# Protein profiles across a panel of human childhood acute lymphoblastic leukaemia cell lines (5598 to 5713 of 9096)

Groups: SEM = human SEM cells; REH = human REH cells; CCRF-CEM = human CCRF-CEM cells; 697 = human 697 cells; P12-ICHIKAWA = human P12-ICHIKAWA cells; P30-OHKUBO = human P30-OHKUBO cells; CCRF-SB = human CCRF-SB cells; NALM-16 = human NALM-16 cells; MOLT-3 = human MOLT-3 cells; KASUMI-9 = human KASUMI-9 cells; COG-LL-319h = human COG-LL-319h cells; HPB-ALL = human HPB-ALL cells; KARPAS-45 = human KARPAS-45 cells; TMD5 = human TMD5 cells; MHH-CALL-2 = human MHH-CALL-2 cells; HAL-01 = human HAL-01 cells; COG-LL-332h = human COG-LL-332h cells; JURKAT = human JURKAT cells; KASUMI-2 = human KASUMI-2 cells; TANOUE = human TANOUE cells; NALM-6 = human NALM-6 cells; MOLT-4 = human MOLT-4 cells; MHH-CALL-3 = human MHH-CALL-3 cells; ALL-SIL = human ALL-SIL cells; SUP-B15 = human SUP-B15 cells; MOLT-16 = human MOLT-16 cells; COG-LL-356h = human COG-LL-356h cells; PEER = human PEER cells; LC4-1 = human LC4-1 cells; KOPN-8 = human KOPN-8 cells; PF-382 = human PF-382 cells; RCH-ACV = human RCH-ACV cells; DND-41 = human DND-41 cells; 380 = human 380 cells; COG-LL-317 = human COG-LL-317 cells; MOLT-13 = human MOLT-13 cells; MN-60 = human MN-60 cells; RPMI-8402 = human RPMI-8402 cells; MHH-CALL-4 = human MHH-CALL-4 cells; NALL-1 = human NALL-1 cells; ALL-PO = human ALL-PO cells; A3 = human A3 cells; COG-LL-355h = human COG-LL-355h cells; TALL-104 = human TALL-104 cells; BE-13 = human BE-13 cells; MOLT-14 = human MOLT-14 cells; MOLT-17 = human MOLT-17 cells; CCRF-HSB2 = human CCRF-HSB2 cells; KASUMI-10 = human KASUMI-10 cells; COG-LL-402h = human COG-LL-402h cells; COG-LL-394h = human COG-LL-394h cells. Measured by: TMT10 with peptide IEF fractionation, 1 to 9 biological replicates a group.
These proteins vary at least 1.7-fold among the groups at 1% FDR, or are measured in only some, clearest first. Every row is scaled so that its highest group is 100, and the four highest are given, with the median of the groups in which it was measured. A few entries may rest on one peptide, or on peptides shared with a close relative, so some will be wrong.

gene	accession	protein_name	levels
GALNT7	Q86SF2	N-acetylgalactosaminyltransferase 7	COG-LL-355h (100), KASUMI-10 (88), PEER (88), KASUMI-2 (88), median of 51 (63)
SRPK1	Q96SB4	SRSF protein kinase 1	JURKAT (100), HPB-ALL (98), MOLT-4 (97), A3 (92), median of 51 (74)
AL121845.3	ENSP00000488802.1	novel protein, ZGPAT-LIME1 readthrough	A3 (100), MOLT-16 (52), CCRF-CEM (47), MOLT-3 (45), median of 45 (25)
UTP14A	Q9BVJ6	U3 small nucleolar RNA-associated protein 14 homolog A	MN-60 (100), TANOUE (92), ALL-PO (91), COG-LL-356h (86), median of 51 (69)
RNF169	Q8NCN4	E3 ubiquitin-protein ligase RNF169	RPMI-8402 (100), DND-41 (87), KASUMI-9 (78), NALL-1 (77), median of 51 (64)
SUMF2	Q8NBJ7	Inactive C-alpha-formylglycine-generating enzyme 2	CCRF-CEM (100), ALL-PO (99), SEM (99), DND-41 (96), median of 51 (64)
NAIF1	Q69YI7	Nuclear apoptosis-inducing factor 1	COG-LL-394h (100), COG-LL-355h (69), MOLT-14 (63), A3 (58), median of 51 (41)
IL1RN	P18510	Interleukin-1 receptor antagonist protein	SEM (100), BE-13 (54), TMD5 (50), MOLT-14 (45), median of 49 (17)
TMEM30A	Q9NV96	Cell cycle control protein 50A	TALL-104 (100), CCRF-SB (93), COG-LL-356h (90), MN-60 (87), median of 51 (64)
COX7C	ENSP00000422012.1	cytochrome c oxidase subunit 7C	COG-LL-402h (100), KASUMI-10 (98), MHH-CALL-4 (84), CCRF-HSB2 (83), median of 51 (61)
USP27X	A6NNY8	Ubiquitin carboxyl-terminal hydrolase 27	NALM-16 (100), JURKAT (84), PF-382 (83), RCH-ACV (78), median of 51 (52)
ABRAXAS2	Q15018	BRISC complex subunit Abraxas 2	TALL-104 (100), COG-LL-394h (93), PEER (92), DND-41 (92), median of 51 (76)
CDK5	Q00535	Cyclin-dependent kinase 5	A3 (100), JURKAT (99), PEER (99), MOLT-3 (94), median of 51 (65)
ACTR1B	P42025	Beta-centractin	TALL-104 (100), COG-LL-355h (99), NALM-16 (83), COG-LL-394h (82), median of 51 (64)
PBRM1	Q86U86	Protein polybromo-1	MOLT-13 (100), COG-LL-317 (99), PF-382 (96), P12-ICHIKAWA (94), median of 51 (81)
RPRD1B	Q9NQG5	Regulation of nuclear pre-mRNA domain-containing protein 1B	MOLT-4 (100), COG-LL-355h (94), DND-41 (91), COG-LL-394h (91), median of 51 (71)
MND1	Q9BWT6	Meiotic nuclear division protein 1 homolog	MOLT-14 (100), MOLT-3 (99), NALM-16 (98), KOPN-8 (97), median of 51 (76)
BZW1	Q7L1Q6	eIF5-mimic protein 2	HPB-ALL (100), MOLT-4 (97), BE-13 (95), COG-LL-317 (94), median of 51 (77)
CROCC	ENSP00000480016.1	ciliary rootlet coiled-coil, rootletin	P12-ICHIKAWA (100), MN-60 (84), ALL-PO (62), MOLT-16 (53), median of 21 (16)
COQ3	Q9NZJ6	Ubiquinone biosynthesis O-methyltransferase, mitochondrial	CCRF-SB (100), DND-41 (96), CCRF-HSB2 (90), COG-LL-394h (90), median of 51 (69)
FUBP3	Q96I24	Far upstream element-binding protein 3	COG-LL-332h (100), MN-60 (93), TANOUE (92), PF-382 (90), median of 51 (81)
SIGMAR1	Q99720	Sigma non-opioid intracellular receptor 1	SEM (100), ALL-PO (96), A3 (90), MOLT-14 (88), median of 51 (70)
WDR76	Q9H967	WD repeat-containing protein 76	380 (100), HPB-ALL (100), MHH-CALL-2 (96), HAL-01 (88), median of 51 (70)
VAPA	Q9P0L0	Vesicle-associated membrane protein-associated protein A	ALL-SIL (100), KARPAS-45 (100), MHH-CALL-2 (95), A3 (89), median of 51 (71)
DHX37	Q8IY37	Probable ATP-dependent RNA helicase DHX37	ALL-PO (100), TANOUE (92), A3 (86), MN-60 (85), median of 51 (65)
GFM1	Q96RP9	Elongation factor G, mitochondrial	TANOUE (100), COG-LL-356h (100), CCRF-SB (98), PEER (95), median of 51 (70)
COMMD8	Q9NX08	COMM domain-containing protein 8	TALL-104 (100), A3 (98), CCRF-SB (97), COG-LL-356h (89), median of 51 (63)
GLO1	Q04760	Lactoylglutathione lyase	TALL-104 (100), ALL-PO (83), NALL-1 (76), RPMI-8402 (72), median of 51 (54)
NAPA	P54920	Alpha-soluble NSF attachment protein	COG-LL-332h (100), TALL-104 (99), KASUMI-10 (99), KARPAS-45 (94), median of 51 (71)
MICU2	Q8IYU8	Calcium uptake protein 2, mitochondrial	TMD5 (100), COG-LL-394h (94), NALM-6 (91), MHH-CALL-4 (79), median of 51 (56)
UBR7	Q8N806	Putative E3 ubiquitin-protein ligase UBR7	REH (100), COG-LL-394h (99), NALM-16 (96), MOLT-4 (96), median of 51 (73)
PTPA	Q15257	Serine/threonine-protein phosphatase 2A activator	TALL-104 (100), RPMI-8402 (82), COG-LL-402h (76), MOLT-4 (74), median of 51 (57)
ISCA2	Q86U28	Iron-sulfur cluster assembly 2 homolog, mitochondrial	NALM-16 (100), A3 (97), MN-60 (94), COG-LL-355h (93), median of 51 (73)
NOP9	Q86U38	Nucleolar protein 9	MN-60 (100), NALM-16 (93), NALM-6 (86), PEER (84), median of 51 (68)
BMP3	P12645	Bone morphogenetic protein 3	MN-60 (100), KASUMI-2 (12), COG-LL-355h (10), COG-LL-402h (9), median of 9 (9)
SUMO3	ENSP00000380990.3	small ubiquitin like modifier 3	RPMI-8402 (100), DND-41 (93), P12-ICHIKAWA (87), MHH-CALL-2 (83), median of 51 (54)
DCUN1D4	Q92564	DCN1-like protein 4	CCRF-HSB2 (100), ALL-SIL (82), CCRF-CEM (75), COG-LL-332h (73), median of 51 (54)
MRPS31	Q92665	Small ribosomal subunit protein mS31	TANOUE (100), CCRF-SB (88), COG-LL-356h (85), 697 (85), median of 51 (68)
RAB11B	Q15907	Ras-related protein Rab-11B	COG-LL-394h (100), TALL-104 (87), MOLT-13 (86), ALL-SIL (85), median of 51 (62)
ZBTB48	P10074	Zinc finger and BTB domain-containing protein 48	TANOUE (100), MN-60 (92), ALL-PO (86), 380 (83), median of 51 (65)
DUSP7	Q16829	Dual specificity protein phosphatase 7	KASUMI-10 (100), COG-LL-394h (98), ALL-PO (92), RPMI-8402 (85), median of 51 (58)
POLR3C	Q9BUI4	DNA-directed RNA polymerase III subunit RPC3	TANOUE (100), MN-60 (91), ALL-PO (89), JURKAT (86), median of 51 (65)
EXOC4	Q96A65	Exocyst complex component 4	CCRF-HSB2 (100), PEER (96), MOLT-13 (96), TALL-104 (95), median of 51 (75)
PRDM2	Q13029	PR domain zinc finger protein 2	COG-LL-402h (100), KASUMI-10 (97), 380 (95), COG-LL-319h (91), median of 51 (60)
MAML1	Q92585	Mastermind-like protein 1	NALL-1 (100), MOLT-4 (92), KARPAS-45 (91), RPMI-8402 (91), median of 51 (72)
ZNF687	Q8N1G0	Zinc finger protein 687	COG-LL-394h (100), COG-LL-402h (97), COG-LL-355h (97), TMD5 (94), median of 51 (75)
ANXA7	P20073	Annexin A7	COG-LL-356h (100), CCRF-SB (93), COG-LL-394h (92), TALL-104 (89), median of 51 (65)
TBC1D12	O60347	TBC1 domain family member 12	COG-LL-356h (100), RCH-ACV (72), CCRF-HSB2 (9), BE-13 (9), median of 8 (8)
RBPMS2	Q6ZRY4	RNA-binding protein with multiple splicing 2	CCRF-SB (100), MHH-CALL-2 (37), COG-LL-356h (33), CCRF-HSB2 (18), median of 27 (9)
NDUFB7	P17568	NADH dehydrogenase [ubiquinone] 1 beta subcomplex subunit 7	MOLT-13 (100), MHH-CALL-4 (99), COG-LL-355h (99), SEM (98), median of 51 (73)
CAD	ENSP00000388740.1	carbamoyl-phosphate synthetase 2, aspartate transcarbamylase, and dihydroorotase	MHH-CALL-2 (100), NALM-16 (82), KOPN-8 (80), JURKAT (78), median of 41 (38)
CCP110	O43303	Centriolar coiled-coil protein of 110 kDa	HPB-ALL (100), COG-LL-394h (98), NALL-1 (95), 380 (85), median of 51 (67)
KATNAL1	Q9BW62	Katanin p60 ATPase-containing subunit A-like 1	COG-LL-394h (100), CCRF-CEM (95), KOPN-8 (95), TALL-104 (87), median of 51 (66)
NDUFC2	O95298	NADH dehydrogenase [ubiquinone] 1 subunit C2	MHH-CALL-4 (100), COG-LL-402h (92), CCRF-HSB2 (91), P12-ICHIKAWA (89), median of 51 (72)
BOD1L1	Q8NFC6	Biorientation of chromosomes in cell division protein 1-like 1	HPB-ALL (100), P12-ICHIKAWA (99), RPMI-8402 (98), COG-LL-402h (95), median of 51 (82)
PRDX3	P30048	Thioredoxin-dependent peroxide reductase, mitochondrial	KASUMI-10 (100), MN-60 (91), TMD5 (88), COG-LL-394h (85), median of 51 (65)
DEK	P35659	Protein DEK	COG-LL-319h (100), 380 (97), ALL-SIL (93), TMD5 (92), median of 51 (74)
CXorf38	Q8TB03	Uncharacterized protein CXorf38	KASUMI-10 (100), TANOUE (98), MOLT-16 (96), NALM-16 (88), median of 51 (61)
MFAP4	P55083	Microfibril-associated glycoprotein 4	MOLT-3 (100), P12-ICHIKAWA (93), PEER (33), ALL-PO (21), median of 15 (11)
SPDL1	Q96EA4	Protein Spindly	HPB-ALL (100), A3 (81), PF-382 (78), CCRF-CEM (78), median of 51 (61)
ZNF197	O14709	Zinc finger protein 197	RPMI-8402 (100), MHH-CALL-4 (90), 697 (85), ALL-SIL (84), median of 51 (62)
EXOSC8	Q96B26	Exosome complex component RRP43	TANOUE (100), KARPAS-45 (99), MOLT-14 (94), 697 (91), median of 51 (72)
DRG2	P55039	Developmentally-regulated GTP-binding protein 2	TANOUE (100), DND-41 (91), MOLT-4 (86), KARPAS-45 (85), median of 51 (69)
PTPN3	P26045	Tyrosine-protein phosphatase non-receptor type 3	CCRF-HSB2 (100), MOLT-4 (73), BE-13 (73), ALL-SIL (53), median of 45 (25)
KMT2B	Q9UMN6	Histone-lysine N-methyltransferase 2B	COG-LL-355h (100), SUP-B15 (97), MHH-CALL-4 (93), RPMI-8402 (92), median of 51 (79)
KANSL3	Q9P2N6	KAT8 regulatory NSL complex subunit 3	DND-41 (100), MOLT-4 (95), JURKAT (94), COG-LL-394h (86), median of 51 (78)
RNPEPL1	Q9HAU8	Aminopeptidase RNPEPL1	TALL-104 (100), 697 (77), SUP-B15 (77), MHH-CALL-4 (74), median of 51 (57)
MDFIC	ENSP00000418337.1	MyoD family inhibitor domain containing	ALL-SIL (100), CCRF-CEM (32), COG-LL-355h (20), RCH-ACV (15), median of 17 (12)
TEX19	Q8NA77	Testis-expressed protein 19	DND-41 (100), P12-ICHIKAWA (80), ALL-SIL (74), MOLT-13 (42), median of 33 (22)
SVBP	Q8N300	Small vasohibin-binding protein	COG-LL-355h (100), A3 (98), PF-382 (98), KARPAS-45 (96), median of 51 (59)
C1orf174	Q8IYL3	UPF0688 protein C1orf174	DND-41 (100), COG-LL-317 (84), CCRF-HSB2 (82), TALL-104 (72), median of 51 (55)
PCYT1A	P49585	Choline-phosphate cytidylyltransferase A	TALL-104 (100), TMD5 (83), NALM-16 (77), COG-LL-356h (76), median of 51 (54)
LCOR	Q96JN0	Ligand-dependent corepressor	REH (100), COG-LL-319h (88), HPB-ALL (81), COG-LL-394h (77), median of 51 (66)
ME2	P23368	NAD-dependent malic enzyme, mitochondrial	MN-60 (100), MHH-CALL-2 (92), ALL-PO (87), TALL-104 (82), median of 51 (66)
PITPNM2	Q9BZ72	Membrane-associated phosphatidylinositol transfer protein 2	COG-LL-319h (100), MOLT-3 (89), PF-382 (87), COG-LL-402h (82), median of 48 (48)
ZBED6	P86452	Zinc finger BED domain-containing protein 6	MOLT-13 (100), MHH-CALL-3 (93), COG-LL-355h (93), COG-LL-319h (92), median of 51 (60)
ACOX1	Q15067	Peroxisomal acyl-coenzyme A oxidase 1	KASUMI-10 (100), MOLT-17 (97), RPMI-8402 (96), ALL-SIL (95), median of 51 (69)
VAC14	Q08AM6	Protein VAC14 homolog	MN-60 (100), BE-13 (93), COG-LL-355h (93), KASUMI-10 (91), median of 51 (67)
LIN9	Q5TKA1	Protein lin-9 homolog	COG-LL-319h (100), MHH-CALL-3 (96), COG-LL-402h (88), HPB-ALL (83), median of 51 (70)
WARS2	Q9UGM6	Tryptophan--tRNA ligase, mitochondrial	ALL-PO (100), COG-LL-356h (90), MN-60 (85), TMD5 (83), median of 51 (63)
PDE5A	O76074	cGMP-specific 3',5'-cyclic phosphodiesterase	COG-LL-402h (100), RCH-ACV (99), PF-382 (69), MHH-CALL-3 (50), median of 34 (21)
SMAD6	O43541	Mothers against decapentaplegic homolog 6	P12-ICHIKAWA (100), MOLT-13 (87), CCRF-CEM (72), TALL-104 (64), median of 38 (22)
MSANTD7	A0A1W2PQ72	Myb/SANT-like DNA-binding domain-containing protein 7	COG-LL-394h (100), P30-OHKUBO (94), NALM-6 (86), LC4-1 (84), median of 51 (62)
RASSF1	Q9NS23	Ras association domain-containing protein 1	KARPAS-45 (100), JURKAT (100), ALL-SIL (98), DND-41 (78), median of 49 (51)
METAP1D	Q6UB28	Methionine aminopeptidase 1D, mitochondrial	ALL-PO (100), SEM (80), MN-60 (76), KASUMI-2 (74), median of 51 (60)
FANCA	O15360	Fanconi anemia group A protein	PF-382 (100), 697 (95), RCH-ACV (93), SUP-B15 (89), median of 51 (75)
PI4KB	Q9UBF8	Phosphatidylinositol 4-kinase beta	MN-60 (100), TANOUE (86), CCRF-SB (84), ALL-PO (80), median of 51 (67)
ARFGAP1	Q8N6T3	ADP-ribosylation factor GTPase-activating protein 1	MOLT-4 (100), PEER (84), BE-13 (84), DND-41 (83), median of 51 (64)
HDAC6	Q9UBN7	Protein deacetylase HDAC6	KASUMI-10 (100), BE-13 (63), NALM-16 (63), COG-LL-394h (62), median of 51 (48)
EIF2S3	P41091	Eukaryotic translation initiation factor 2 subunit 3	TANOUE (100), MN-60 (86), BE-13 (82), MOLT-4 (75), median of 51 (65)
CENPH	Q9H3R5	Centromere protein H	MOLT-3 (100), KASUMI-2 (95), DND-41 (92), KARPAS-45 (86), median of 51 (66)
HUWE1	ENSP00000403236.1	HECT, UBA and WWE domain containing E3 ubiquitin protein ligase 1	CCRF-SB (100), KASUMI-10 (95), COG-LL-356h (93), TANOUE (89), median of 51 (54)
SCAF4	O95104	SR-related and CTD-associated factor 4	MHH-CALL-2 (100), MN-60 (91), MOLT-13 (80), COG-LL-402h (79), median of 51 (66)
TMEM186	Q96B77	Transmembrane protein 186	COG-LL-356h (100), TMD5 (100), MN-60 (99), KASUMI-10 (93), median of 51 (64)
RNF130	Q86XS8	E3 ubiquitin-protein ligase RNF130	COG-LL-317 (100), COG-LL-332h (91), SUP-B15 (89), TMD5 (85), median of 51 (52)
DUS4L	O95620	tRNA-dihydrouridine(20a/20b) synthase [NAD(P)+]-like	MOLT-14 (100), MN-60 (80), A3 (79), ALL-PO (75), median of 51 (53)
ASB1	Q9Y576	Ankyrin repeat and SOCS box protein 1	A3 (100), KARPAS-45 (90), JURKAT (89), KOPN-8 (78), median of 51 (54)
KDM1B	Q8NB78	Lysine-specific histone demethylase 2	MHH-CALL-3 (100), 380 (100), COG-LL-402h (97), KOPN-8 (95), median of 51 (70)
MGAT2	Q10469	Alpha-1,6-mannosyl-glycoprotein 2-beta-N-acetylglucosaminyltransferase	TANOUE (100), NALM-16 (97), KASUMI-2 (91), PEER (86), median of 51 (72)
CPSF7	Q8N684	Cleavage and polyadenylation specificity factor subunit 7	COG-LL-394h (100), TMD5 (97), P12-ICHIKAWA (96), PEER (96), median of 51 (87)
CDC25B	P30305	M-phase inducer phosphatase 2	MOLT-16 (100), MOLT-3 (96), CCRF-CEM (96), ALL-SIL (94), median of 51 (56)
TMEM248	Q9NWD8	Transmembrane protein 248	COG-LL-317 (100), KARPAS-45 (60), TANOUE (51), ALL-PO (50), median of 51 (33)
ZDHHC13	Q8IUH4	Palmitoyltransferase ZDHHC13	NALM-16 (100), COG-LL-319h (99), COG-LL-332h (97), MOLT-17 (96), median of 51 (78)
CCDC82	Q8N4S0	Coiled-coil domain-containing protein 82	COG-LL-394h (100), CCRF-CEM (95), DND-41 (94), NALL-1 (91), median of 51 (74)
TFAP4	Q01664	Transcription factor AP-4	SEM (100), 380 (98), NALL-1 (85), MHH-CALL-3 (83), median of 51 (66)
SRM	P19623	Spermidine synthase	MN-60 (100), 697 (98), ALL-PO (91), A3 (86), median of 51 (68)
THSD7A	Q9UPZ6	Thrombospondin type-1 domain-containing protein 7A	ALL-PO (100), HAL-01 (49), NALM-16 (40), REH (22), median of 27 (10)
TBCE	Q15813	Tubulin-specific chaperone E	ALL-PO (100), SUP-B15 (95), TANOUE (92), KASUMI-2 (92), median of 51 (70)
GIPC3	Q8TF64	PDZ domain-containing protein GIPC3	SUP-B15 (100), REH (61), TMD5 (48), MHH-CALL-4 (42), median of 46 (16)
PIP5K1A	Q99755	Phosphatidylinositol 4-phosphate 5-kinase type-1 alpha	MN-60 (100), JURKAT (90), TANOUE (76), CCRF-HSB2 (74), median of 51 (59)
VSNL1	P62760	Visinin-like protein 1	MN-60 (100), TANOUE (51), CCRF-SB (41), COG-LL-356h (36), median of 22 (20)
FOXN3	O00409	Forkhead box protein N3	KARPAS-45 (100), COG-LL-355h (74), REH (68), COG-LL-394h (67), median of 51 (52)
CDC40	O60508	Pre-mRNA-processing factor 17	380 (100), COG-LL-319h (98), HPB-ALL (98), MOLT-17 (97), median of 51 (77)
RAPH1	Q70E73	Ras-associated and pleckstrin homology domains-containing protein 1	ALL-SIL (100), HPB-ALL (79), MOLT-4 (33), PEER (32), median of 32 (18)
VCPIP1	Q96JH7	Deubiquitinating protein VCPIP1	MN-60 (100), TALL-104 (96), RCH-ACV (92), COG-LL-394h (92), median of 51 (68)
SEL1L3	Q68CR1	Protein sel-1 homolog 3	TALL-104 (100), MN-60 (69), CCRF-SB (63), MOLT-16 (39), median of 41 (19)